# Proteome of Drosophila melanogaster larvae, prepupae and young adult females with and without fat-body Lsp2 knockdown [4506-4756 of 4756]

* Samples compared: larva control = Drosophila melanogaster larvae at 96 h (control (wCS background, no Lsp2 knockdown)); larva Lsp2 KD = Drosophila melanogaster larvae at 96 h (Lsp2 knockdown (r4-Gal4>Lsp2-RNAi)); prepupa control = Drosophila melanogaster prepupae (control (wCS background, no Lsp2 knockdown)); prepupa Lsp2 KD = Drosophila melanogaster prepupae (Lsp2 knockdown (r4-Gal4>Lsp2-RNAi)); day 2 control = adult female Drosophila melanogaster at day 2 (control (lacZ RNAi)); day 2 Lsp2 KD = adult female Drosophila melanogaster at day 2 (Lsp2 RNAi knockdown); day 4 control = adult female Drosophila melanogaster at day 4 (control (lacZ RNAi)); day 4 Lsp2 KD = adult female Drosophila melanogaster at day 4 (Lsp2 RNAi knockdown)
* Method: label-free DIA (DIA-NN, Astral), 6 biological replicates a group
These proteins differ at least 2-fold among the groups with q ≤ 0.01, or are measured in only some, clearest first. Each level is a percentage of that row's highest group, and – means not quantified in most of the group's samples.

gene	description	larva control	larva Lsp2 KD	prepupa control	prepupa Lsp2 KD	day 2 control	day 2 Lsp2 KD	day 4 control	day 4 Lsp2 KD
path	Proton-coupled amino acid transporter-like protein pathetic	–	–	100	69	85	98	91	82
CG4826	Carbohydrate sulfotransferase	–	–	46	80	100	98	98	83
anon-EST:Posey170	Uncharacterized protein, isoform E	–	–	100	90	56	51	48	57
RfC3	Replication factor C subunit 3	–	66	100	93	68	70	67	62
Dmel\CG2906	Uncharacterized protein, isoform D	–	–	71	77	–	50	–	100
Dmel\CG12519	GEO09638p1	–	–	39	–	84	66	100	70
BcDNA:RH33060	RH33060p	–	–	–	–	100	77	71	42
Dmel\CG8861	Uncharacterized protein, isoform B	–	–	–	–	100	88	91	88
Vajk1	Vajk1, isoform B	–	–	–	–	100	86	79	96
Dmel\CG30096	IP04471p	–	–	50	–	100	85	47	69
Rh5	Opsin Rh5	–	–	–	–	100	63	89	73
RluA-1	Pseudouridylate synthase RPUSD2	–	–	47	–	100	79	88	87
Sugb	FI11563p	–	–	72	44	78	79	100	87
Loxl2	Lysyl oxidase-like 2	–	–	–	–	65	78	92	100
mu2	PAX-interacting protein 1	–	–	74	100	54	49	43	59
CT22143	IP11255p	–	–	–	–	82	85	98	100
Cpr73D	Cuticular protein 73D, isoform B	–	–	–	–	93	83	92	100
ninaG	Neither inactivation nor afterpotential protein G	–	–	–	–	100	91	69	72
FRG1	Protein FRG1 homolog	100	60	47	53	52	59	54	57
bbc	Bb in a boxcar, isoform C	–	–	58	60	77	48	82	100
Dmel\CG7320	MIP25823p1	66	–	91	100	–	–	–	–
Dmel\CG17751	Major facilitator superfamily (MFS) profile domain-containing protein	46	59	87	100	–	–	–	–
Obp59a	Odorant-binding protein 59a	–	–	–	–	99	100	44	96
Obp57b	General odorant-binding protein 57b	–	–	–	–	90	100	65	90
Rsod	superoxide dismutase	–	–	100	84	65	68	77	87
cg12493	Uncharacterized protein, isoform B	38	57	100	–	–	–	–	–
beta3GalTII	Hexosyltransferase	–	–	69	49	100	90	94	86
Sas-4	Spindle assembly abnormal 4	–	–	100	83	58	43	–	39
Tmx3	LD24073p	–	–	–	–	71	82	98	100
Swim	RE01730p	–	–	80	60	91	100	80	93
SP68	GH18608p	–	–	–	–	93	43	100	60
Dmel\CG14408	SH3 domain-binding protein 5-like	–	–	–	–	100	96	83	88
Dmel\CG45002	Venom dipeptidyl peptidase 4	–	–	–	–	100	100	87	90
BcDNA:RE26528	RE26528p	–	–	–	–	96	44	87	100
Dmel\CG15754	Uncharacterized protein	–	–	100	49	–	–	–	–
Dmel\CG11360	LD09246p1	–	–	100	87	52	62	47	79
Dmel\CG12643	Uncharacterized protein	–	–	59	42	84	78	80	100
Dmel\CG3604	LP04037p	–	–	–	–	100	62	53	49
Dmel\CG13293	Uncharacterized protein, isoform D	–	–	–	–	98	75	100	99
Dmel\CG13046	MIP24521p	–	–	50	50	47	69	86	100
CG13844	Elongation of very long chain fatty acids protein	–	–	–	–	55	49	69	100
SPH93	Phenoloxidase-activating factor 2	–	68	100	56	–	–	–	–
Dmel\CG7239	RE17389p	–	–	75	50	72	75	100	100
Jhbp13	GH20621p	–	–	–	–	75	100	82	78
Dgk	Diacylglycerol kinase	–	–	–	–	94	98	84	100
Hdc	Histidine decarboxylase	–	–	–	–	100	88	88	87
Dmel\CG6839	DNA/RNA non-specific endonuclease domain-containing protein	100	39	–	–	–	–	–	–
Dmel\CG5953	RE18252p	–	–	49	48	64	100	81	92
magu	Magu, isoform F	–	–	65	65	100	100	71	65
Dmel\CG13841	GEO02312p1	–	–	–	–	100	66	86	73
Madm	Nuclear receptor-binding protein homolog	–	–	95	82	94	91	100	99
Dmel\CG13309	Chitin-binding type-2 domain-containing protein	–	–	–	–	100	47	78	92
COX7AL2	Cytochrome c oxidase subunit 7A-like 2, isoform A	–	–	–	–	100	95	68	67
Dmel\CG11147	RH61964p	–	–	–	–	73	81	87	100
Dmel\CG14205	Nose resistant-to-fluoxetine protein N-terminal domain-containing protein	55	100	–	–	–	–	–	–
Trf	TBP-related factor	–	–	–	–	49	100	53	48
Dmel\CG14868	RH63657p	–	–	–	–	75	64	99	100
Nthl1	Endonuclease III homolog	82	71	48	80	100	67	76	58
Dmel\CG7367	IP11359p	–	–	–	–	–	47	74	100
PIG-N	GPI ethanolamine phosphate transferase 1	–	–	48	–	85	70	100	70
Dmel\CG44195	Uncharacterized protein	–	–	–	–	96	100	73	76
PQBP1	LD40504p	–	–	66	65	96	81	89	100
nAChRbeta1	Acetylcholine receptor subunit beta-like 1	–	–	–	–	83	100	89	92
Dmel\CG16711	Uncharacterized protein, isoform C	–	–	63	–	100	88	88	80
Ar2	IP08705p	–	–	–	100	–	46	–	79
mRpL11	Large ribosomal subunit protein uL11m	81	–	80	67	79	72	100	90
Rpp20	Ribonuclease P protein subunit p20	100	–	47	54	65	60	59	65
Mpc1	Mitochondrial pyruvate carrier 1	–	–	–	–	100	92	86	87
f-cup	Leucine-rich repeat protein soc-2 homolog	91	–	74	69	100	93	82	94
Tom6	GEO13367p1	–	–	67	70	90	68	88	100
CG4346	Phospholipase A2	–	–	–	–	100	71	47	74
spir	Spire, isoform E	–	–	–	62	99	84	87	100
Acp65Aa	Adult cuticle protein 65Aa	–	–	–	–	99	44	100	86
Syn2	FI16515p1	–	–	–	–	100	96	92	91
CG12056	Neuferricin homolog	–	–	68	77	83	98	100	100
Rdl	Gamma-aminobutyric acid receptor subunit beta	–	–	–	–	98	100	91	99
Nplp1	Neuropeptide-like 1, isoform C	–	–	–	–	100	78	93	94
lush	General odorant-binding protein lush	–	–	–	–	94	50	84	100
Obp56g	Odorant-binding protein 56g, isoform A	–	–	–	–	81	72	100	90
150482_at	GH05104p	–	–	81	100	69	58	88	68
Dmel\CG9497	Uncharacterized protein, isoform A	–	–	–	–	83	96	87	100
Dph5	diphthine methyl ester synthase	–	–	69	66	100	85	83	87
DPCoAC	Mitochondrial coenzyme A transporter SLC25A42	–	–	66	80	79	85	86	100
wwk	Anoctamin	–	–	–	–	96	93	95	100
Dmel\CG14721	thiamine diphosphokinase	–	–	99	100	78	78	79	74
qvr	UPAR/Ly6 domain-containing protein qvr	–	–	–	–	93	100	88	89
Tlk	Tousled-like kinase, isoform K	–	–	82	76	94	91	92	100
Dmel\CG34267	GEO11044p1	–	–	100	65	–	–	–	–
Mppe	Metallophosphoesterase, isoform E	–	–	–	–	100	80	75	66
Taf4	TBP-associated factor 4, isoform E	–	–	71	74	100	86	87	81
Dmel\CG4017	RH39904p	–	–	–	–	75	69	97	100
BcDNA:RH37844	RH37844p	–	–	–	–	64	68	67	100
Dmel\CG10352	Uncharacterized protein	–	–	–	–	76	85	100	97
inaC	Protein kinase C, eye isozyme	–	–	–	–	83	78	100	95
Alp10	alkaline phosphatase	86	100	–	–	–	–	–	–
Dmel\CG5404	GH25012p	–	–	–	–	100	98	89	93
Dus4	LD05576p	–	–	84	71	96	90	100	84
a5	Putative odorant-binding protein A5	–	–	–	–	87	100	76	71
VGlut	Vesicular glutamate transporter, isoform A	–	–	–	–	87	100	96	91
E(z)	Histone-lysine N-methyltransferase E(z)	–	–	100	88	78	68	73	62
CG8303	Putative fatty acyl-CoA reductase CG8303	–	–	68	67	63	61	100	79
Dmel\CG17549	Uncharacterized protein, isoform B	–	–	100	78	78	70	72	76
Dmel\CG5391	LP04851p	–	–	100	65	–	–	–	–
trp	Transient receptor potential protein	–	–	–	–	79	80	100	90
Dmel\CG9150	Uncharacterized protein	–	–	–	–	100	81	100	80
trv	Trivet, isoform F	–	–	–	–	82	72	96	100
Shawn	Solute carrier family 25 protein Shawn	–	–	71	100	89	100	89	88
Snoo	Sno oncogene, isoform B	58	49	–	–	39	37	76	100
eys	Protein eyes shut	–	–	–	–	100	92	82	85
Hasp	Hig-anchoring scaffold protein, isoform G	–	–	–	–	98	91	93	100
CG17041	IP18102p	–	–	–	–	85	93	86	100
CG2200	Probable alpha-aspartyl dipeptidase	–	–	98	100	100	90	82	83
Dmel\CG11380	RE11315p	–	–	–	–	69	70	58	100
Shrm	Protein Shroom	–	–	96	86	100	82	72	81
Tim23	SD19278p	–	–	78	73	100	87	90	86
Cpr65Ea	Cuticular protein 65Ea	–	–	100	89	–	–	–	–
PH4alphaMP	procollagen-proline 4-dioxygenase	–	–	100	81	–	–	–	–
SmD1	Probable small nuclear ribonucleoprotein Sm D1	–	–	91	70	87	100	79	89
NPF	Neuropeptide F	–	–	–	–	100	92	82	75
Dmel\CG6005	LD27322p	–	–	78	80	83	92	96	100
Spred	Sprouty-related protein with EVH-1 domain, isoform C	–	–	–	–	100	93	80	88
Glut1	Glucose transporter type 1	–	–	81	74	86	100	90	92
pav	Kinesin-like protein	–	–	100	89	–	–	–	–
Dmel\CG31102	Uncharacterized protein, isoform B	–	–	89	97	89	94	100	99
Tcs6	L antigen family member 3	–	–	89	88	80	96	87	100
Dmel\CG5282	Dipeptidase	–	–	–	–	77	100	67	93
Sik3	non-specific serine/threonine protein kinase	–	–	78	100	71	71	71	79
FucTA	Glycoprotein 3-alpha-L-fucosyltransferase A	–	–	64	92	97	100	87	89
Gfrl	Glial cell line-derived neurotrophic family receptor-like, isoform I	–	–	–	–	100	96	80	86
etaTry	Trypsin eta	68	76	75	100	–	–	–	–
Ack-like	Activated Cdc42 kinase-like	–	–	100	96	100	87	89	86
tinc	Protein tincar	–	–	–	–	79	73	100	79
Trmt61	tRNA (adenine(58)-N(1))-methyltransferase catalytic subunit TRMT61A	–	–	100	86	88	87	82	78
CG11837	Probable dimethyladenosine transferase	–	–	82	78	95	100	86	82
rdhB	GH05294p	–	–	–	–	74	94	100	85
side-VII	GH14967p	–	–	–	–	100	99	86	91
spt4	Transcription elongation factor SPT4	–	–	–	–	100	78	78	71
Dmel\CG3097	RE43153p	–	–	91	100	81	91	76	81
Dmel\CG34247	GEO11093p1	–	–	–	–	84	69	93	100
Sytalpha	MIP05618p	–	–	–	–	100	92	90	94
Jhbp11	IP09938p	–	–	–	–	100	86	80	78
Dmel\CG15308	Uncharacterized protein, isoform C	–	–	100	92	–	–	–	–
Dmel\CG1620	Uncharacterized protein, isoform A	–	–	84	100	90	95	93	73
inaD	Inactivation-no-after-potential D protein	–	–	–	–	92	82	100	96
AQP	Aquaporin	–	–	–	–	100	94	75	86
side-VIII	Sidestep VIII, isoform B	–	–	–	–	100	97	94	93
ninaA	Peptidyl-prolyl cis-trans isomerase, rhodopsin-specific isozyme	–	–	–	–	100	92	85	76
Zir	LD20667p	–	–	86	78	100	87	100	83
KaiR1D	Kainate-type ionotropic glutamate receptor subunit 1D	–	–	–	–	90	100	89	98
PH4alphaPV	procollagen-proline 4-dioxygenase	–	–	100	78	–	–	–	–
Tusp	Tusp, isoform G	–	–	–	–	96	100	89	75
Son	Protein Son	–	–	89	–	100	81	74	76
BcDNA:RE18604	Uncharacterized protein, isoform O	–	–	76	94	100	79	76	78
kek3	IP22191p	–	–	–	–	100	74	72	69
Dmel\CG7133	DnaJ homolog subfamily B member 9	–	–	71	75	100	97	93	72
Smug	Uracil-DNA glycosylase-like domain-containing protein	–	–	–	–	72	83	100	76
Dscam4	Down syndrome cell adhesion molecule 4, isoform H	–	–	–	–	93	87	94	100
kappaB-Ras	NF-kappa-B inhibitor-interacting Ras-like protein	–	–	97	100	90	79	81	84
Acsx2	Luciferin 4-monooxygenase	–	–	–	–	98	100	84	94
Dmel\CG14234	Transmembrane protein 198	–	–	–	–	80	98	100	98
Cyp28d2	Probable cytochrome P450 28d2	100	72	–	–	–	–	–	–
CG14166	Uncharacterized protein, isoform D	–	–	–	–	89	100	77	91
alka	Uncharacterized protein, isoform B	–	–	–	–	99	100	82	82
Clk	Circadian locomoter output cycles protein kaput	–	–	–	–	100	92	67	68
Dmel\CG11313	CLIP domain-containing serine protease	–	87	98	100	–	–	–	–
nolo	No long nerve cord, isoform D	–	–	–	–	100	91	96	99
Dmel\CG9021	LP05310p	–	–	95	100	–	–	–	–
Cpr30B	Cuticular protein 30B	–	–	–	–	100	82	82	99
Cyp4e3	Cytochrome P450 4e3	–	–	75	64	90	82	100	85
Nlg4	Neuroligin 4, isoform F	–	–	–	–	100	95	85	83
GstE4	Glutathione S transferase E4	–	–	–	–	82	100	85	96
Trissin	Trissin	–	–	–	–	90	85	79	100
Cpr47Ea	Cuticular protein 47Ea	–	–	–	–	87	75	100	98
CG3556	Uncharacterized protein CG3556	–	–	–	–	100	100	85	84
Cox17	Cytochrome c oxidase copper chaperone	–	–	–	–	78	79	100	86
Dmel\CG18302	Lipase	–	–	–	–	88	82	100	81
Dmel\CG2147	GEO04367p1	–	–	100	94	94	86	84	85
CycY	Cyclin Y, isoform A	–	–	77	81	86	86	100	100
Jhbp6	Juvenile hormone binding protein 6, isoform B	–	–	–	–	93	96	86	100
Dmel\CG6191	Uncharacterized protein, isoform C	–	–	80	79	94	85	93	100
CG4951	Uncharacterized protein CG4951	–	–	82	–	100	88	94	93
Dmel\CG42694	Uncharacterized protein, isoform A	–	–	81	100	–	–	–	–
Brd8	Bromodomain containing 8	–	–	–	–	95	81	90	100
CG1552	Uncharacterized protein CG1552	–	–	–	–	95	87	75	100
Acsx1L	Luciferin 4-monooxygenase	94	88	100	86	–	–	–	–
Rbf2	RE32990p	–	–	100	75	–	–	–	–
pHCl-1	PH-sensitive chloride channel 1, isoform I	–	–	–	–	81	100	83	84
CG12436	adenylate cyclase	–	–	–	–	100	84	88	82
Polr2E	RPB5 homolog	–	–	74	83	100	96	100	85
Dh44-R2	Diuretic hormone 44 receptor 2, isoform A	–	71	–	75	80	82	100	88
Dmel\CG17739	Spondin-1	–	–	–	–	100	97	91	94
Dmel\CG15772	GH18971p	–	–	–	–	100	97	84	84
CG18546	Uncharacterized protein, isoform B	–	–	80	85	100	95	86	87
Tep1	TEP1 protein	–	–	95	100	–	–	–	–
RpL24-like	Probable ribosome biogenesis protein RLP24	–	–	100	91	92	83	85	77
DS05899.7	Uncharacterized protein, isoform B	–	–	82	100	–	–	–	–
Ac3	Adenylate cyclase type 3	–	–	–	–	100	94	84	85
Dmel\CG43092	Uncharacterized protein	–	–	–	–	89	78	100	89
Syt4	FI18813p1	–	–	–	–	100	98	89	95
Neto	Neuropilin and tolloid-like, isoform B	–	–	–	–	83	81	96	100
mmd	Mind-meld, isoform E	–	–	–	–	100	96	90	93
Dmel\CG33177	glutathione transferase	–	–	–	–	96	84	90	100
CG15303	FI20035p1	–	–	–	–	100	94	94	96
rtp	MORN repeat-containing protein 4 homolog	–	–	–	–	87	85	100	91
Myo95E	Myosin 95E, isoform E	–	–	–	–	93	100	87	90
BcDNA:GH01560	Seminal fluid protein	–	–	–	–	99	98	82	100
Dmel\CG32052	Uncharacterized protein, isoform C	–	–	–	–	100	87	94	95
CG42540	Band 7 protein CG42540	–	–	–	–	100	86	86	85
Dmel\CG15894	Uncharacterized protein, isoform B	–	–	–	–	92	88	100	99
cac	Voltage-dependent calcium channel type A subunit alpha-1	–	–	–	–	97	98	100	97
CG9783	Guanylate cyclase	–	–	–	–	100	86	92	86
unc79	Uncoordinated 79, isoform F	–	–	–	–	93	100	91	90
rod	Rough deal	–	–	100	90	–	–	–	–
CG1090	Probable sodium/potassium/calcium exchanger CG1090	–	–	–	–	85	100	86	95
dbr	BcDNA.LD26519	–	–	89	90	100	97	83	86
prom	Prominin, isoform D	–	–	–	–	100	90	98	93
Dmel\CG4393	IP14385p	–	–	–	–	100	95	96	93
Dmel\CG5756	Uncharacterized protein, isoform C	–	–	100	82	–	–	–	–
BcDNA:RH51312	RH51312p	–	–	–	–	94	87	85	100
Dmel\CG31103	Major facilitator superfamily (MFS) profile domain-containing protein	–	–	–	–	90	100	90	87
SK	Small conductance calcium-activated potassium channel, isoform U	–	–	–	–	82	92	100	93
Nmdar1	Glutamate [NMDA] receptor subunit 1	–	–	–	–	98	100	90	92
boss	Protein bride of sevenless	–	–	–	–	86	97	92	100
EG:EG0003.8	lysozyme	–	–	–	–	100	91	86	86
Gbeta76C	Guanine nucleotide-binding protein subunit beta-2	–	–	–	–	100	89	100	97
mat	Materazzi	–	–	78	100	–	–	–	–
anon-WO0118547.410	60S ribosome subunit biogenesis protein NIP7 homolog	–	–	–	–	89	100	93	85
RSG7	LP21163p	–	–	–	–	100	100	91	93
Obp19a	General odorant-binding protein 19a	–	–	–	–	94	96	100	87
Dmel\CG13698	GH19567p	–	–	–	–	98	100	83	94
Dmel\CG43322	J domain-containing protein	–	–	–	–	–	95	87	100
CG2811	Putative gamma-glutamylcyclotransferase CG2811	–	–	91	94	100	84	90	92
kairos	GH13094p	–	–	–	–	99	100	92	92
side-VI	Sidestep VI, isoform B	–	–	–	–	96	100	90	97
Fife	Fife, isoform D	–	–	–	–	99	92	95	100
CG17740	Spondin-1	–	–	90	100	–	–	–	–
Dmel\CG7135	CHK kinase-like domain-containing protein	–	–	–	–	90	100	95	99
TkR99D	Tachykinin-like peptides receptor 99D	–	–	–	–	90	100	90	99
cd	Cardinal	–	–	–	–	100	94	92	90
Incenp	Inner centromere protein, isoform A	91	–	99	100	–	–	–	–
CG31187	Diacylglycerol kinase	–	–	–	–	97	94	100	98
beat-Vc	Beaten path Vc	–	–	–	–	100	98	96	92
EG:BACR7A4.12	RE52086p	–	–	–	–	92	100	96	95
DIP-zeta	Dpr-interacting protein zeta, isoform A	–	–	–	–	100	93	97	96
Clp	Cleavage and polyadenylation specificity factor subunit 4	–	–	–	–	97	94	94	100
Dmel\CG43795	G-protein coupled receptors family 3 profile domain-containing protein	–	–	–	–	97	99	97	100
PGRP-SB2	Peptidoglycan-recognition protein SB2	–	–	99	100	–	–	–	–
CG42460-RA	MIP14151p	–	–	99	100	–	–	–	–
Dmel\CG4021	K Homology domain-containing protein	–	–	100	–	–	–	–	–
tbrd-1	IP14417p1	–	–	100	–	–	–	–	–
mil	AT14585p	–	–	100	–	–	–	–	–